== Developing seed proteome of two Sorghum bicolor cultivars, BTx623 and waxy GJH1, at 12 and 22 days after anthesis [1-93 of 1498] ==

Whole developing seeds were collected from the reference sorghum cultivar BTx623 and from the waxy (glutinous) cultivar GJH1 at 12 and 22 days post anthesis. This period spans grain filling, when starch and storage reserves accumulate, and the onset of maturation and desiccation. Waxy grain has starch made almost entirely of amylopectin because the granule-bound starch synthase encoded by the Waxy locus, which makes amylose, is defective. Proteins were measured by label-free data-independent acquisition.

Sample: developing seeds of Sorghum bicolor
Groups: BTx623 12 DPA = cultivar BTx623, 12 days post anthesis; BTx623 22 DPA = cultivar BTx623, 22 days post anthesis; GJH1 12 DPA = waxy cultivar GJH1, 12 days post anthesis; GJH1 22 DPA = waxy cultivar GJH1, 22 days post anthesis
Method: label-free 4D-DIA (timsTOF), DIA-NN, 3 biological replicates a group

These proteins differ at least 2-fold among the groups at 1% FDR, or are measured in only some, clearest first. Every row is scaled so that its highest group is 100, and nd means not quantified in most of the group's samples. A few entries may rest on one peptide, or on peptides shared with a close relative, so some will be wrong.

SORBI_3003G082000 – Uncharacterized protein [C5XQS0] | BTx623 12 DPA = <1, BTx623 22 DPA = 51, GJH1 12 DPA = 21, GJH1 22 DPA = 100
SORBI_3006G196700 – Uncharacterized protein [C5YEZ2] | BTx623 12 DPA = <1, BTx623 22 DPA = 100, GJH1 12 DPA = nd, GJH1 22 DPA = nd
SORBI_3007G088300 – Seed maturation protein [C5YJH2] | BTx623 12 DPA = <1, BTx623 22 DPA = 100, GJH1 12 DPA = 6, GJH1 22 DPA = 83
SORBI_3001G438000 – SHSP domain-containing protein [C5WQZ1] | BTx623 12 DPA = 1, BTx623 22 DPA = 89, GJH1 12 DPA = 89, GJH1 22 DPA = 100
SORBI_3006G227100 – NAD-dependent epimerase/dehydratase domain-containing protein [C5YGM0] | BTx623 12 DPA = 1, BTx623 22 DPA = 2, GJH1 12 DPA = 100, GJH1 22 DPA = 61
SORBI_3007G004900 – Uncharacterized protein [A0A1B6PEQ2] | BTx623 12 DPA = <1, BTx623 22 DPA = 92, GJH1 12 DPA = 2, GJH1 22 DPA = 100
SORBI_3001G091000 – SMP domain-containing protein [C5X159] | BTx623 12 DPA = <1, BTx623 22 DPA = 70, GJH1 12 DPA = 3, GJH1 22 DPA = 100
SORBI_3003G011400 – Water stress and hypersensitive response domain-containing protein [C5XKA6] | BTx623 12 DPA = <1, BTx623 22 DPA = 100, GJH1 12 DPA = 6, GJH1 22 DPA = 81
SORBI_3001G418500 – VOC domain-containing protein [C5WPE0] | BTx623 12 DPA = <1, BTx623 22 DPA = 100, GJH1 12 DPA = 1, GJH1 22 DPA = 75
SORBI_3002G211300 – Alanine aminotransferase 2 [A0A1B6QCN3] | BTx623 12 DPA = 2, BTx623 22 DPA = 34, GJH1 12 DPA = 9, GJH1 22 DPA = 100
SORBI_3006G132300 – chitinase [C5YBE8] | BTx623 12 DPA = 3, BTx623 22 DPA = 100, GJH1 12 DPA = 2, GJH1 22 DPA = 73
SORBI_3001G144900 – Cupin type-1 domain-containing protein [A0A1Z5S5M9] | BTx623 12 DPA = <1, BTx623 22 DPA = 46, GJH1 12 DPA = 5, GJH1 22 DPA = 100
SORBI_3009G168800 – Uncharacterized protein [C5YZE3] | BTx623 12 DPA = 3, BTx623 22 DPA = 100, GJH1 12 DPA = 6, GJH1 22 DPA = 100
SORBI_3001G497700 – SMP domain-containing protein [C5WXR9] | BTx623 12 DPA = 2, BTx623 22 DPA = 100, GJH1 12 DPA = 5, GJH1 22 DPA = 97
SORBI_3002G141800 – Uncharacterized protein [A0A1B6QB70] | BTx623 12 DPA = 3, BTx623 22 DPA = 100, GJH1 12 DPA = 5, GJH1 22 DPA = 68
SORBI_3005G136450 – chalcone synthase [C5Y3P7] | BTx623 12 DPA = nd, BTx623 22 DPA = 3, GJH1 12 DPA = 100, GJH1 22 DPA = 58
SORBI_3006G254000 – flavanone 3-dioxygenase [A0A1B6PNU6] | BTx623 12 DPA = 4, BTx623 22 DPA = nd, GJH1 12 DPA = 100, GJH1 22 DPA = 64
SORBI_3004G111500 – Uncharacterized protein [C5XZ48] | BTx623 12 DPA = 2, BTx623 22 DPA = 73, GJH1 12 DPA = 8, GJH1 22 DPA = 100
SORBI_3006G064400 – Desiccation-related protein PCC13-62 [C5YFG3] | BTx623 12 DPA = 2, BTx623 22 DPA = 29, GJH1 12 DPA = 9, GJH1 22 DPA = 100
SORBI_3004G000700 – Fe2OG dioxygenase domain-containing protein [C5XRG4] | BTx623 12 DPA = 3, BTx623 22 DPA = nd, GJH1 12 DPA = 100, GJH1 22 DPA = 52
SORBI_3006G148800 – Phenylalanine ammonia-lyase [C5YCD6] | BTx623 12 DPA = 9, BTx623 22 DPA = 5, GJH1 12 DPA = 100, GJH1 22 DPA = 58
SORBI_3008G030100 – Chalcone-flavonone isomerase family protein [A0A1B6PB28] | BTx623 12 DPA = 10, BTx623 22 DPA = 4, GJH1 12 DPA = 100, GJH1 22 DPA = 46
SORBI_3004G047900 – CBS domain-containing protein [C5XVD6] | BTx623 12 DPA = 3, BTx623 22 DPA = 63, GJH1 12 DPA = 16, GJH1 22 DPA = 100
SORBI_3003G271800 – Uncharacterized protein [A0A1B6Q5L7] | BTx623 12 DPA = 3, BTx623 22 DPA = 100, GJH1 12 DPA = 6, GJH1 22 DPA = 55
131L1.8 – Starch synthase, chloroplastic/amyloplastic [Q5NKS5] | BTx623 12 DPA = 43, BTx623 22 DPA = 100, GJH1 12 DPA = <1, GJH1 22 DPA = <1
SORBI_3009G104600 – Late embryogenesis abundant protein [Q0MRQ9] | BTx623 12 DPA = 3, BTx623 22 DPA = 100, GJH1 12 DPA = nd, GJH1 22 DPA = 26
SORBI_3003G244600 – chitinase [A0A1B6Q537] | BTx623 12 DPA = 4, BTx623 22 DPA = 15, GJH1 12 DPA = 19, GJH1 22 DPA = 100
SORBI_3004G078600 – Lipoxygenase [A0A194YND7] | BTx623 12 DPA = 100, BTx623 22 DPA = 15, GJH1 12 DPA = 29, GJH1 22 DPA = 4
SORBI_3003G039400 – SHSP domain-containing protein [C5XML7] | BTx623 12 DPA = 5, BTx623 22 DPA = 100, GJH1 12 DPA = 96, GJH1 22 DPA = 92
SORBI_3009G234600 – Chlorophyll a-b binding protein, chloroplastic [C5YVW5] | BTx623 12 DPA = 100, BTx623 22 DPA = 38, GJH1 12 DPA = 33, GJH1 22 DPA = 4
SORBI_3002G243100 – Uncharacterized protein [C5X3T5] | BTx623 12 DPA = 3, BTx623 22 DPA = 100, GJH1 12 DPA = 5, GJH1 22 DPA = 93
SORBI_3004G294500 – Uncharacterized protein [C5XRX3] | BTx623 12 DPA = 4, BTx623 22 DPA = 34, GJH1 12 DPA = 7, GJH1 22 DPA = 100
SORBI_3008G184000 – Peptidase A1 domain-containing protein [C5YSW1] | BTx623 12 DPA = 5, BTx623 22 DPA = 5, GJH1 12 DPA = 30, GJH1 22 DPA = 100
k2g – Gamma-kafirin [C5XDL2] | BTx623 12 DPA = 43, BTx623 22 DPA = 100, GJH1 12 DPA = 2, GJH1 22 DPA = 26
SORBI_3001G101200 – Uncharacterized protein [C5WLX0] | BTx623 12 DPA = 69, BTx623 22 DPA = 100, GJH1 12 DPA = 1, GJH1 22 DPA = 2
SORBI_3001G374600 – Desiccation-related protein PCC13-62 [A0A1B6QN98] | BTx623 12 DPA = 57, BTx623 22 DPA = 100, GJH1 12 DPA = 7, GJH1 22 DPA = 18
SORBI_3001G354800 – Uncharacterized protein [C5WYK6] | BTx623 12 DPA = 3, BTx623 22 DPA = 94, GJH1 12 DPA = 14, GJH1 22 DPA = 100
SORBI_3001G400900 – Bet v I/Major latex protein domain-containing protein [C5WMM0] | BTx623 12 DPA = 3, BTx623 22 DPA = 14, GJH1 12 DPA = 5, GJH1 22 DPA = 100
SORBI_3010G059800 – Fe2OG dioxygenase domain-containing protein [C5Z5D3] | BTx623 12 DPA = 4, BTx623 22 DPA = 100, GJH1 12 DPA = 9, GJH1 22 DPA = 44
SORBI_3004G220300 – Phenylalanine ammonia-lyase [C5XXT8] | BTx623 12 DPA = 14, BTx623 22 DPA = 8, GJH1 12 DPA = 100, GJH1 22 DPA = 64
SORBI_3010G161600 – Peroxidase [C5Z469] | BTx623 12 DPA = 4, BTx623 22 DPA = 42, GJH1 12 DPA = 17, GJH1 22 DPA = 100
SORBI_3007G075250 – Knottins-like domain-containing protein [A0A1Z5R8J3] | BTx623 12 DPA = 4, BTx623 22 DPA = 39, GJH1 12 DPA = 8, GJH1 22 DPA = 100
SORBI_3001G400700 – Bet v I/Major latex protein domain-containing protein [A0A1B6QNQ4] | BTx623 12 DPA = 4, BTx623 22 DPA = 18, GJH1 12 DPA = 9, GJH1 22 DPA = 100
SORBI_3004G083600 – SHSP domain-containing protein [C5XXL0] | BTx623 12 DPA = nd, BTx623 22 DPA = 59, GJH1 12 DPA = 7, GJH1 22 DPA = 100
SORBI_3005G189800 – Knottin scorpion toxin-like domain-containing protein [A0A1B6PTH2] | BTx623 12 DPA = 100, BTx623 22 DPA = 36, GJH1 12 DPA = 12, GJH1 22 DPA = 7
SORBI_3001G515700 – Uncharacterized protein [C5WZU5] | BTx623 12 DPA = 4, BTx623 22 DPA = 100, GJH1 12 DPA = 3, GJH1 22 DPA = 39
SORBI_3001G426000 – SHSP domain-containing protein [C5WQ43] | BTx623 12 DPA = 7, BTx623 22 DPA = 100, GJH1 12 DPA = 66, GJH1 22 DPA = 74
SORBI_3005G110000 – Bifunctional inhibitor/plant lipid transfer protein/seed storage helical domain-containing protein [C5Y256] | BTx623 12 DPA = 14, BTx623 22 DPA = 3, GJH1 12 DPA = 22, GJH1 22 DPA = 100
SORBI_3001G070500 – Photosystem I reaction center subunit III [C5WZ31] | BTx623 12 DPA = 100, BTx623 22 DPA = 33, GJH1 12 DPA = 46, GJH1 22 DPA = 8
SORBI_3009G104500 – Em protein [A0A1B6P877] | BTx623 12 DPA = 2, BTx623 22 DPA = 100, GJH1 12 DPA = nd, GJH1 22 DPA = 35
SORBI_3003G088400 – Bowman-Birk serine protease inhibitors family domain-containing protein [C5XQX6] | BTx623 12 DPA = 43, BTx623 22 DPA = 100, GJH1 12 DPA = 6, GJH1 22 DPA = 50
SORBI_3002G396600 – DUF679 domain membrane protein 2 [C5X403] | BTx623 12 DPA = 8, BTx623 22 DPA = 26, GJH1 12 DPA = 6, GJH1 22 DPA = 100
SORBI_3001G311200 – Uncharacterized protein [C5WTK2] | BTx623 12 DPA = nd, BTx623 22 DPA = 100, GJH1 12 DPA = 6, GJH1 22 DPA = 47
SORBI_3005G138500 – Uncharacterized protein [C5Y3Q9] | BTx623 12 DPA = 6, BTx623 22 DPA = 80, GJH1 12 DPA = 23, GJH1 22 DPA = 100
RBCS – Ribulose bisphosphate carboxylase small subunit, chloroplastic [C5Y519] | BTx623 12 DPA = 100, BTx623 22 DPA = 30, GJH1 12 DPA = 57, GJH1 22 DPA = 7
SORBI_3008G068900 – Uncharacterized protein [A0A1B6PC18] | BTx623 12 DPA = 100, BTx623 22 DPA = 17, GJH1 12 DPA = 17, GJH1 22 DPA = 5
SORBI_3004G195900 – SMP domain-containing protein [C5XWC7] | BTx623 12 DPA = 4, BTx623 22 DPA = 44, GJH1 12 DPA = nd, GJH1 22 DPA = 100
rbcL – Ribulose bisphosphate carboxylase large chain [A1E9T2] | BTx623 12 DPA = 100, BTx623 22 DPA = 39, GJH1 12 DPA = 58, GJH1 22 DPA = 9
SORBI_3003G283700 – Uncharacterized protein [C5XJ01] | BTx623 12 DPA = 7, BTx623 22 DPA = 79, GJH1 12 DPA = 15, GJH1 22 DPA = 100
SORBI_3006G264201 – Chlorophyll a-b binding protein, chloroplastic [A0A1Z5RFN9] | BTx623 12 DPA = 100, BTx623 22 DPA = 35, GJH1 12 DPA = 48, GJH1 22 DPA = 9
SORBI_3009G037100 – Uncharacterized protein [A0A1Z5R0W2] | BTx623 12 DPA = 3, BTx623 22 DPA = 91, GJH1 12 DPA = 11, GJH1 22 DPA = 100
SORBI_3002G111400 – HMA domain-containing protein [C5X489] | BTx623 12 DPA = 5, BTx623 22 DPA = 100, GJH1 12 DPA = 8, GJH1 22 DPA = 84
SORBI_3001G412800 – GST N-terminal domain-containing protein [A0A1B6QNZ1] | BTx623 12 DPA = 18, BTx623 22 DPA = 97, GJH1 12 DPA = 11, GJH1 22 DPA = 100
SORBI_3003G230900 – Flavanone 4-reductase [P93776] | BTx623 12 DPA = 6, BTx623 22 DPA = 11, GJH1 12 DPA = 100, GJH1 22 DPA = 38
SORBI_3002G329600 – Uncharacterized protein [C5XAT4] | BTx623 12 DPA = 100, BTx623 22 DPA = 44, GJH1 12 DPA = 36, GJH1 22 DPA = 9
SORBI_3002G030200 – 23 kDa subunit of oxygen evolving system of photosystem II [C5X9F7] | BTx623 12 DPA = 100, BTx623 22 DPA = 42, GJH1 12 DPA = 39, GJH1 22 DPA = 8
SORBI_3001G249600 – Glutathione S-transferase [C5WM50] | BTx623 12 DPA = 9, BTx623 22 DPA = 9, GJH1 12 DPA = 100, GJH1 22 DPA = 60
SORBI_3010G211100 – Uncharacterized protein [C5Z745] | BTx623 12 DPA = 4, BTx623 22 DPA = 60, GJH1 12 DPA = 32, GJH1 22 DPA = 100
SORBI_3007G109800 – SMP domain-containing protein [C5YKB5] | BTx623 12 DPA = 8, BTx623 22 DPA = 100, GJH1 12 DPA = 9, GJH1 22 DPA = 69
SORBI_3004G281700 – Uncharacterized protein [C5Y0Y5] | BTx623 12 DPA = 6, BTx623 22 DPA = 100, GJH1 12 DPA = 11, GJH1 22 DPA = 80
SORBI_3004G193400 – Photosystem II 5 kDa protein, chloroplastic [A0A194YQK0] | BTx623 12 DPA = 100, BTx623 22 DPA = 41, GJH1 12 DPA = 57, GJH1 22 DPA = 9
SORBI_3004G092700 – SHSP domain-containing protein [C5XY25] | BTx623 12 DPA = 3, BTx623 22 DPA = 75, GJH1 12 DPA = 17, GJH1 22 DPA = 100
SORBI_3003G422000 – Beta-1,3-glucanase [C5XHS1] | BTx623 12 DPA = 5, BTx623 22 DPA = 13, GJH1 12 DPA = 9, GJH1 22 DPA = 100
SORBI_3004G056900 – Chlorophyll a-b binding protein, chloroplastic [C5XW47] | BTx623 12 DPA = 100, BTx623 22 DPA = 33, GJH1 12 DPA = 29, GJH1 22 DPA = 7
SORBI_3007G040900 – Embryo surrounding factor 1 brassicaceae domain-containing protein [A0A1Z5R8V4] | BTx623 12 DPA = 100, BTx623 22 DPA = 26, GJH1 12 DPA = 23, GJH1 22 DPA = 7
SORBI_3004G142500 – SMP domain-containing protein [C5Y163] | BTx623 12 DPA = 5, BTx623 22 DPA = 87, GJH1 12 DPA = 10, GJH1 22 DPA = 100
SORBI_3007G210400 – Lipoxygenase [A0A1Z5RBV5] | BTx623 12 DPA = 5, BTx623 22 DPA = 3, GJH1 12 DPA = 4, GJH1 22 DPA = 100
SORBI_3009G215700 – Uncharacterized protein [A0A1B6P9Q8] | BTx623 12 DPA = 5, BTx623 22 DPA = 78, GJH1 12 DPA = 14, GJH1 22 DPA = 100
SORBI_3007G154800 – Carbonic anhydrase [C5YM88] | BTx623 12 DPA = 7, BTx623 22 DPA = 9, GJH1 12 DPA = 40, GJH1 22 DPA = 100
SORBI_3002G338000 – Chlorophyll a-b binding protein, chloroplastic [C5XBI9] | BTx623 12 DPA = 100, BTx623 22 DPA = 39, GJH1 12 DPA = 40, GJH1 22 DPA = 9
SORBI_3002G393100 – Uncharacterized protein [C5X3D8] | BTx623 12 DPA = 7, BTx623 22 DPA = 87, GJH1 12 DPA = 17, GJH1 22 DPA = 100
psbB – Photosystem II CP47 reaction center protein [A1E9V0] | BTx623 12 DPA = 100, BTx623 22 DPA = 40, GJH1 12 DPA = 37, GJH1 22 DPA = 10
SORBI_3001G380800 – Cupin type-1 domain-containing protein [C5X0T3] | BTx623 12 DPA = 9, BTx623 22 DPA = 69, GJH1 12 DPA = 12, GJH1 22 DPA = 100
SORBI_3001G177000 – Chlorophyll a-b binding protein, chloroplastic [C5WTC1] | BTx623 12 DPA = 100, BTx623 22 DPA = 52, GJH1 12 DPA = 40, GJH1 22 DPA = 10
SORBI_3010G241000 – 33 kDa subunit of oxygen evolving system of photosystem II [A0A194YL80] | BTx623 12 DPA = 100, BTx623 22 DPA = 42, GJH1 12 DPA = 43, GJH1 22 DPA = 8
SORBI_3003G104600 – NmrA-like domain-containing protein [C5XF10] | BTx623 12 DPA = 9, BTx623 22 DPA = 100, GJH1 12 DPA = 22, GJH1 22 DPA = 53
SORBI_3007G071500 – Photosystem II 10 kDa polypeptide, chloroplastic [C5YIF3] | BTx623 12 DPA = 100, BTx623 22 DPA = 42, GJH1 12 DPA = 35, GJH1 22 DPA = 10
SORBI_3001G472800 – Inositol-3-phosphate synthase [A0A1B6QPZ9] | BTx623 12 DPA = 64, BTx623 22 DPA = 22, GJH1 12 DPA = 100, GJH1 22 DPA = 7
SORBI_3006G005600 – Histidine kinase/HSP90-like ATPase domain-containing protein [C5YBL4] | BTx623 12 DPA = 7, BTx623 22 DPA = 100, GJH1 12 DPA = 11, GJH1 22 DPA = 11
SORBI_3001G454000 – Heat shock 70 kDa protein 8 [C5WSQ6] | BTx623 12 DPA = 12, BTx623 22 DPA = 84, GJH1 12 DPA = 48, GJH1 22 DPA = 100
SORBI_3003G395000 – Cysteine proteinase [C5XFI4] | BTx623 12 DPA = 2, BTx623 22 DPA = 100, GJH1 12 DPA = nd, GJH1 22 DPA = 25
SORBI_3001G396900 – Uncharacterized protein [A0A1B6QNQ2] | BTx623 12 DPA = 27, BTx623 22 DPA = 100, GJH1 12 DPA = 3, GJH1 22 DPA = nd
SORBI_3001G113400 – Seed maturation protein PM41 [C5WN05] | BTx623 12 DPA = 5, BTx623 22 DPA = 100, GJH1 12 DPA = 12, GJH1 22 DPA = 69

A chloroplastic/amyloplastic starch synthase that corresponds to the Waxy gene product is abundant in BTx623 but barely detected in GJH1 at either stage, matching the waxy phenotype. Flavonoid pathway enzymes (phenylalanine ammonia-lyase, chalcone synthase, chalcone isomerase, flavanone 3-dioxygenase) peak in GJH1 at 12 days. Seed maturation, late embryogenesis abundant and desiccation-related proteins rise sharply from 12 to 22 days in both cultivars, while a chlorophyll a-b binding protein is highest in young BTx623 seeds, likely from green pericarp tissue.